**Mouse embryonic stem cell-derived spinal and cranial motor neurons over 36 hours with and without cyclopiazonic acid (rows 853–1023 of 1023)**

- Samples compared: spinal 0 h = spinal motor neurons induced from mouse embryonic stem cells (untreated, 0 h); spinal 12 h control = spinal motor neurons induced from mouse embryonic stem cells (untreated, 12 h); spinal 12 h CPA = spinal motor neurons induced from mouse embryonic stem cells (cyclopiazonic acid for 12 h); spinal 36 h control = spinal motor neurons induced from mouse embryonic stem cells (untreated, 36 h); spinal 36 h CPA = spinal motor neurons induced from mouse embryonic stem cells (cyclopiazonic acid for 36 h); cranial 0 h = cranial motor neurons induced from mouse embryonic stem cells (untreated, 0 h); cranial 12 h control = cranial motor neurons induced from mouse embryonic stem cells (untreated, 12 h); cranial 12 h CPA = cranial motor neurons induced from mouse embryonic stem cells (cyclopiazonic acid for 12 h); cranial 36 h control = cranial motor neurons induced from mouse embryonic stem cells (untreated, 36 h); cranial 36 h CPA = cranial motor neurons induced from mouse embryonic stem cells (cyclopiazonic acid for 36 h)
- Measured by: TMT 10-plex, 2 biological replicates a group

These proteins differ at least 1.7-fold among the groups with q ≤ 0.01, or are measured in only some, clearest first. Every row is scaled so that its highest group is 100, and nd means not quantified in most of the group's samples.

Gene	Accession	Protein name	spinal 0 h	spinal 12 h control	spinal 12 h CPA	spinal 36 h control	spinal 36 h CPA	cranial 0 h	cranial 12 h control	cranial 12 h CPA	cranial 36 h control	cranial 36 h CPA
Rdh11	Q9QYF1	Retinol dehydrogenase 11	61	52	62	61	58	78	82	85	79	100
Tuba1c	P68373	Tubulin alpha-1C chain	54	72	72	83	75	52	69	65	82	100
Usf1	Q61069	Upstream stimulatory factor 1	100	94	73	78	73	97	79	69	62	52
Vezf1	Q5SXC4	Vascular endothelial zinc finger 1	100	97	88	82	75	76	64	56	59	57
Fkbp1a	P26883	Peptidyl-prolyl cis-trans isomerase FKBP1A	93	78	61	60	60	100	76	70	60	53
Custos	Q3UY34	Protein CUSTOS	100	98	81	81	83	95	73	71	64	57
Chat	Q03059	Choline O-acetyltransferase	74	78	90	97	100	54	61	62	64	76
Mtmr7	Q9Z2C9	Phosphatidylinositol-3-phosphate phosphatase MTMR7	54	56	66	67	73	57	69	69	83	100
Cracd	Q5PR69	Capping protein-inhibiting regulator of actin dynamics	100	87	69	65	66	100	81	78	64	53
Rrp15	Q9CYX7	RRP15-like protein	86	82	73	72	62	100	71	72	54	53
Pfdn4	Q3UWL8	Prefoldin subunit 4	89	76	64	53	64	100	90	96	66	63
Ednra	Q61614	Endothelin-1 receptor	59	51	56	55	58	83	89	100	86	95
Slc1a5	P51912	Neutral amino acid transporter B(0)	54	55	55	51	54	100	91	97	78	89
Rbm4b	Q8VE92	RNA-binding protein 4B	100	91	87	82	82	75	61	59	56	52
Rbm22	Q8BHS3	Pre-mRNA-splicing factor RBM22	100	80	78	73	69	89	75	73	63	55
Snx11	Q91WL6	Sorting nexin-11	55	53	57	52	57	77	100	81	97	87
Hcn3	O88705	Potassium/sodium hyperpolarization-activated cyclic nucleotide-gated channel 3	62	68	55	69	61	91	99	89	100	85
Rassf2	Q8BMS9	Ras association domain-containing protein 2	55	62	66	60	66	72	81	83	86	100
Plxnd1	Q3UH93	Plexin-D1	52	74	63	56	57	100	86	90	81	73
Gdf11	Q9Z1W4	Growth/differentiation factor 11	56	65	54	65	57	75	85	74	100	82
Nrip1	Q8CBD1	Nuclear receptor-interacting protein 1	98	99	100	80	96	68	56	60	52	54
Coro2a	Q8C0P5	Coronin-2A	56	51	56	58	58	72	88	88	92	100
Prss12	O08762	Neurotrypsin	56	61	60	81	80	50	64	67	100	59
Spred3	Q6P6N5	Sprouty-related, EVH1 domain-containing protein 3	52	59	56	52	64	100	81	72	77	62
Add1	Q9QYC0	Alpha-adducin	73	63	53	55	53	98	100	87	79	66
Zdbf2	Q5SS00	DBF4-type zinc finger-containing protein 2 homolog	100	91	91	77	80	76	65	61	56	54
Sema7a	Q9QUR8	Semaphorin-7A	95	85	60	74	59	100	92	75	73	56
Atp2b2	Q9R0K7	Plasma membrane calcium-transporting ATPase 2	60	57	52	59	56	67	89	76	100	65
Akt1	P31750	RAC-alpha serine/threonine-protein kinase	60	65	79	82	84	54	70	71	82	100
Vcl	Q64727	Vinculin	100	78	69	58	57	87	89	86	66	63
Itm2b	O89051	Integral membrane protein 2B	65	76	52	70	62	100	86	86	92	72
Pyurf	Q9D1C3	Protein preY, mitochondrial	93	100	68	64	71	98	86	79	65	51
Samd14	Q8K070	Sterile alpha motif domain-containing protein 14	98	87	73	70	64	100	96	83	71	53
Rbm15b	Q6PHZ5	Putative RNA-binding protein 15B	100	90	87	87	76	83	72	69	62	55
Syngr3	Q8R191	Synaptogyrin-3	56	53	54	57	57	70	100	87	100	96
Ppp2r2b	Q6ZWR4	Serine/threonine-protein phosphatase 2A 55 kDa regulatory subunit B beta isoform	86	85	90	100	94	58	58	58	58	59
Rcn2	Q8BP92	Reticulocalbin-2	100	100	85	71	57	80	87	73	72	55
Pla2g12a	Q9EPR2	Group XIIA secretory phospholipase A2	83	86	75	55	67	100	87	77	70	62
Ppp2r5b	Q6PD28	Serine/threonine-protein phosphatase 2A 56 kDa regulatory subunit beta isoform	57	54	61	67	71	61	79	78	89	100
Arvcf	P98203	Splicing regulator ARVCF	65	57	56	57	55	87	100	87	96	74
Gan	Q8CA72	Gigaxonin	59	56	58	59	66	73	79	80	87	100
Ebna1bp2	Q9D903	Probable rRNA-processing protein EBP2	84	87	78	73	70	100	73	72	59	55
Nop53	Q8BK35	Ribosome biogenesis protein NOP53	80	77	77	69	59	100	83	81	63	56
Pclo	Q9QYX7	Protein piccolo	71	66	59	65	66	100	93	80	70	56
Srm	Q64674	Spermidine synthase	55	55	61	66	67	56	68	73	83	100
Znf592	Q8BHZ4	Zinc finger protein 592	84	76	76	66	64	100	76	73	61	56
Rps19bp1	Q8C6B9	Active regulator of SIRT1	80	81	79	83	75	100	82	89	66	55
Dennd1a	Q8K382	DENN domain-containing protein 1A	99	90	81	81	76	100	87	81	69	56
Ythdf2	Q91YT7	YTH domain-containing family protein 2	100	77	74	71	62	90	71	72	57	52
Eno2	P17183	Gamma-enolase	69	64	56	57	56	86	100	82	84	69
Atg4b	Q8BGE6	Cysteine protease ATG4B	55	79	63	76	80	56	65	66	85	100
Hnrnpa0	Q9CX86	Heterogeneous nuclear ribonucleoprotein A0	100	77	77	78	70	86	67	70	64	58
Nt5c2	Q3V1L4	Cytosolic purine 5'-nucleotidase	58	52	60	64	66	57	70	75	82	100
Mvd	Q99JF5	Diphosphomevalonate decarboxylase	52	58	63	63	73	54	63	63	71	100
Stard10	Q9JMD3	START domain-containing protein 10	56	60	64	68	74	70	78	74	88	100
Cdk5	P49615	Cyclin-dependent kinase 5	62	61	76	78	79	52	65	69	81	100
Tmlhe	Q91ZE0	Trimethyllysine dioxygenase, mitochondrial	61	53	59	64	61	85	99	79	100	82
Zscan21	Q07231	Zinc finger and SCAN domain-containing protein 21	100	91	74	72	67	90	77	72	60	52
Sorcs2	Q9EPR5	VPS10 domain-containing receptor SorCS2	100	89	91	87	92	56	60	62	61	59
Slc44a5	Q5RJI2	Choline transporter-like protein 5	94	99	76	100	75	66	76	63	74	55
Mmp24	Q9R0S2	Matrix metalloproteinase-24	66	68	54	66	73	92	86	70	100	66
Bnip3	O55003	BCL2/adenovirus E1B 19 kDa protein-interacting protein 3	100	88	78	89	70	78	90	73	84	52
Pgbd5	D3YZI9	PiggyBac transposable element-derived protein 5	86	81	100	95	97	54	68	67	70	78
Atp2a3	Q64518	Sarcoplasmic/endoplasmic reticulum calcium ATPase 3	90	75	100	78	84	90	61	73	56	55
Tmem132e	Q6IEE6	Transmembrane protein 132E	63	69	55	67	60	100	86	93	93	84
Clmp	Q8R373	CXADR-like membrane protein	70	67	53	60	60	100	92	98	82	68
Nr2f2	P43135	COUP transcription factor 2	90	86	89	100	96	58	59	61	64	68
Leng1	Q9DB98	Leukocyte receptor cluster member 1 homolog	99	100	85	76	65	97	80	87	62	55
Gdi1	P50396	Rab GDP dissociation inhibitor alpha	100	68	63	62	54	92	98	84	83	63
Actn1	Q7TPR4	Alpha-actinin-1	73	65	72	62	57	89	100	99	84	76
Ank1	Q02357	Ankyrin-1	99	87	82	100	99	52	62	60	83	58
Eloa	Q8CB77	Elongin-A	100	93	85	77	82	99	75	74	65	54
Psmb1	O09061	Proteasome subunit beta type-1	100	69	67	63	53	95	99	99	80	67
Csrp1	P97315	Cysteine and glycine-rich protein 1	65	64	63	57	62	100	99	94	97	96
Asb7	Q91ZU0	Ankyrin repeat and SOCS box protein 7	58	63	55	73	77	80	78	72	100	80
Abtb2	Q7TQI7	Ankyrin repeat and BTB/POZ domain-containing protein 2	82	81	80	89	100	63	57	59	63	78
Nr2f1	Q60632	COUP transcription factor 1	54	61	69	72	67	76	87	83	99	100
Kars1	Q99MN1	Lysine--tRNA ligase	77	60	63	62	54	100	87	79	72	59
Pcmt1	P23506	Protein-L-isoaspartate(D-aspartate) O-methyltransferase	80	74	57	56	55	100	91	98	75	59
Crk	Q64010	Adapter molecule crk	97	91	73	66	75	100	81	79	65	56
Ccnd3	P30282	G1/S-specific cyclin-D3	74	80	81	100	80	59	62	57	68	62
Cnpy2	Q9QXT0	Protein canopy homolog 2	94	100	91	59	79	89	74	91	55	59
Psma3	O70435	Proteasome subunit alpha type-3	100	71	71	64	57	88	90	84	72	63
Cox7c	P17665	Cytochrome c oxidase subunit 7C, mitochondrial	59	100	74	62	80	58	66	54	58	59
Nup58	Q8R332	Nucleoporin p58/p45	97	86	76	81	73	100	83	82	69	55
Mob2	Q8VI63	MOB kinase activator 2	71	76	82	90	96	56	71	79	86	100
Nans	Q99J77	N-acetylneuraminate-9-phosphate synthase	62	65	72	76	92	52	62	65	77	100
Arl3	Q9WUL7	ADP-ribosylation factor-like protein 3	55	60	69	71	78	53	65	70	79	100
Scamp5	Q9JKD3	Secretory carrier-associated membrane protein 5	73	65	53	56	61	82	99	100	94	79
Psd2	Q6P1I6	PH and SEC7 domain-containing protein 2	54	67	57	71	73	59	83	85	100	95
Map3k10	Q66L42	Mitogen-activated protein kinase kinase kinase 10	54	59	69	71	100	64	70	64	87	67
Bbc3	Q99ML1	Bcl-2-binding component 3	92	100	85	64	97	81	67	86	56	59
Phf5a	P83870	PHD finger-like domain-containing protein 5A	100	92	76	73	65	95	69	68	52	54
H2-L	P01897	H-2 class I histocompatibility antigen, L-D alpha chain	58	60	56	58	57	100	86	72	66	65
Grn	P28798	Progranulin	95	100	82	78	84	76	66	61	58	53
Eef1a2	P62631	Elongation factor 1-alpha 2	64	62	66	89	100	55	71	67	95	91
Fkbp10	Q61576	Peptidyl-prolyl cis-trans isomerase FKBP10	100	96	80	69	70	76	62	69	58	55
Naa30	Q8CES0	N-alpha-acetyltransferase 30	69	68	78	81	82	57	66	71	76	100
Ncbp3	Q8BZR9	Nuclear cap-binding protein subunit 3	100	88	81	70	69	93	72	71	58	53
Ywhah	P68510	14-3-3 protein eta	100	76	58	55	57	94	91	79	71	53
Nup42	Q8CIC2	Nucleoporin NUP42	93	100	83	82	71	86	71	76	59	54
Iscu	Q9D7P6	Iron-sulfur cluster assembly enzyme ISCU	86	81	71	64	56	100	90	78	71	56
Znf787	Q8BIF9	Zinc finger protein 787	100	96	84	72	72	99	81	79	59	56
Lars1	Q8BMJ2	Leucine--tRNA ligase, cytoplasmic	57	55	61	61	67	70	75	75	78	100
Rap1gds1	E9Q912	Rap1 GTPase-GDP dissociation stimulator 1	69	75	84	90	100	56	68	66	82	94
Gdap1	O88741	Ganglioside-induced differentiation-associated protein 1	57	55	56	65	55	76	87	80	100	76
Pcdh1	F7BJK1	Protocadherin 1	70	67	55	56	59	89	90	100	92	63
Tbce	Q8CIV8	Tubulin-specific chaperone E	55	62	68	67	77	56	69	73	77	100
Camkk2	Q8C078	Calcium/calmodulin-dependent protein kinase kinase 2	54	61	58	65	66	68	74	74	79	100
Ciz1	Q8VEH2	CDKN1A interacting zinc finger protein 1	93	100	87	80	80	88	63	73	61	55
Inpp4a	Q9EPW0	Inositol polyphosphate-4-phosphatase type I A	59	69	74	79	90	56	71	72	89	100
Cxx1a	Q9D1F0	CAAX box 1 homolog A (Human)	58	86	71	87	100	54	61	59	75	75
Nup54	Q8BTS4	Nuclear pore complex protein Nup54	100	86	82	89	72	89	77	71	69	56
Dact3	Q0PHV7	Dapper homolog 3	97	80	65	69	71	100	85	79	68	58
Tmem169	Q8BG50	Transmembrane protein 169	66	59	54	54	65	100	95	97	93	79
Flot2	Q60634	Flotillin-2	77	72	61	57	57	97	100	92	90	70
Frmd3	Q8BHD4	FERM domain-containing protein 3	58	57	56	60	56	100	96	74	83	81
Slc24a3	Q99PD7	Sodium/potassium/calcium exchanger 3	100	99	74	92	84	61	59	67	77	55
Yae1d1	Q9DAY6	MCG16556, isoform CRA_a	75	70	63	56	62	100	86	80	69	67
Gstm5	P48774	Glutathione S-transferase Mu 5	56	66	72	81	80	57	68	73	89	100
Paip2b	Q91W45	Polyadenylate-binding protein-interacting protein 2B	95	81	60	67	61	100	89	80	67	55
Sdhaf2	Q8C6I2	Succinate dehydrogenase assembly factor 2, mitochondrial	73	75	64	57	56	100	84	80	70	64
Dcun1d3	Q8K0V2	DCN1-like protein 3	69	65	56	55	56	96	100	92	82	71
Slc44a2	Q8BY89	Choline transporter-like protein 2	70	72	56	58	57	85	94	100	96	77
Idi1	P58044	Isopentenyl-diphosphate Delta-isomerase 1	72	66	57	56	61	100	96	93	82	87
Elavl2	Q60899	ELAV-like protein 2	69	57	56	59	55	100	87	81	76	66
Phyhipl	Q8BGT8	Phytanoyl-CoA hydroxylase-interacting protein-like	72	74	90	89	100	56	65	67	76	90
Ripor2	Q80U16	Rho family-interacting cell polarization regulator 2	64	57	61	60	64	90	92	93	90	100
Fstl4	Q5STE3	Follistatin-related protein 4	80	87	76	100	87	58	56	56	67	56
Dcaf7	P61963	DDB1- and CUL4-associated factor 7	79	80	91	100	91	57	68	63	76	90
Tubb3	Q9ERD7	Tubulin beta-3 chain	54	64	68	70	74	55	74	74	86	100
Psma1	Q9R1P4	Proteasome subunit alpha type-1	97	71	74	67	55	92	100	90	78	69
Dstn	Q9R0P5	Destrin	70	76	81	87	95	56	69	69	84	100
Fkbp2	P45878	Peptidyl-prolyl cis-trans isomerase FKBP2	78	74	77	54	64	81	82	100	62	67
Nrcam	Q810U4	Neuronal cell adhesion molecule	90	77	56	59	61	100	81	82	73	55
Hagh	Q99KB8	Hydroxyacylglutathione hydrolase, mitochondrial	92	87	70	68	66	100	87	83	74	58
Fam20c	Q5MJS3	Extracellular serine/threonine protein kinase FAM20C	75	76	55	69	75	100	79	85	74	74
Cd81	P35762	CD81 antigen	67	71	56	59	57	86	88	87	100	67
Jam3	Q9D8B7	Junctional adhesion molecule C	82	76	63	58	67	100	95	98	88	79
Glyr1	Q922P9	Cytokine-like nuclear factor N-PAC	100	96	82	87	71	84	71	67	63	55
Srgap3	Q812A2	SLIT-ROBO Rho GTPase-activating protein 3	57	61	64	64	71	66	78	80	88	100
Card19	Q9D1I2	Caspase recruitment domain-containing protein 19	55	60	67	64	63	90	96	80	100	77
Csk	P41241	Tyrosine-protein kinase CSK	61	61	75	74	79	56	71	77	84	100
Dhcr24	Q8VCH6	Delta(24)-sterol reductase	59	58	65	58	56	93	92	92	85	100
Slc25a12	Q8BH59	Electrogenic aspartate/glutamate antiporter SLC25A12, mitochondrial	56	56	65	70	61	64	77	69	100	81
Akr1b1	P45376	Aldo-keto reductase family 1 member B1	56	65	72	77	84	58	71	69	87	100
Uba6	Q8C7R4	Ubiquitin-like modifier-activating enzyme 6	63	70	83	84	89	57	68	72	82	100
Gdpgp1	Q3TLS3	GDP-D-glucose phosphorylase 1	61	68	77	79	89	57	72	75	86	100
Acp1	Q9D358	Low molecular weight phosphotyrosine protein phosphatase	70	72	85	84	96	57	70	70	82	100
Shisa4	Q8CA71	Protein shisa-4	70	70	56	67	71	82	94	92	100	86
Hspa9	P38647	Stress-70 protein, mitochondrial	79	75	74	66	56	100	85	77	76	62
Psma5	Q9Z2U1	Proteasome subunit alpha type-5	90	81	62	55	58	99	89	100	72	67
Maoa	Q64133	Amine oxidase [flavin-containing] A	63	55	66	66	56	74	89	79	100	88
Spry2	Q9QXV8	Protein sprouty homolog 2	69	64	58	58	68	100	87	87	80	70
Zcchc8	Q9CYA6	Zinc finger CCHC domain-containing protein 8	100	97	85	79	81	89	64	63	57	61
Mfsd6	Q8CBH5	Major facilitator superfamily domain-containing protein 6	67	70	57	57	65	100	100	99	86	67
Robo2	Q7TPD3	Roundabout homolog 2	100	79	71	74	66	70	69	73	75	57
Acaca	Q5SWU9	Acetyl-CoA carboxylase 1	58	57	64	62	67	61	71	77	75	100
Coil	Q5SU73	Coilin	88	81	68	63	69	100	76	75	60	56
Psma7	Q9Z2U0	Proteasome subunit alpha type-7	96	69	73	63	56	91	100	97	79	73
Fam118a	Q91YN1	Protein FAM118A	57	69	74	75	81	63	70	71	82	100
Mcts2	Q9CQ21	Malignant T-cell-amplified sequence 2	60	57	64	68	68	61	63	75	80	100
Clip2	Q9Z0H8	CAP-Gly domain-containing linker protein 2	79	71	58	56	60	100	100	91	71	57
Dlst	Q9D2G2	Dihydrolipoyllysine-residue succinyltransferase component of 2-oxoglutarate dehydrogenase complex, mitochondrial	63	59	67	66	57	84	97	82	100	88
Mb21d2	Q8C525	Nucleotidyltransferase MB21D2	100	78	82	95	80	62	62	60	62	57
Pik3cd	O35904	Phosphatidylinositol 4,5-bisphosphate 3-kinase catalytic subunit delta isoform	62	59	64	71	70	57	73	74	88	100
Bcas2	Q9D287	Pre-mRNA-splicing factor SPF27	100	93	84	77	79	95	71	71	61	58
Coprs	Q9CQ13	Coordinator of PRMT5 and differentiation stimulator	100	87	63	59	57	96	93	90	67	60
Dusp3	Q9D7X3	Dual specificity protein phosphatase 3	61	65	74	79	80	57	68	72	82	100
Gpc2	Q8BKV1	Glypican-2	64	72	57	86	65	67	71	67	100	71
Rcbtb1	Q6NXM2	RCC1 and BTB domain-containing protein 1	66	58	68	72	75	70	79	75	86	100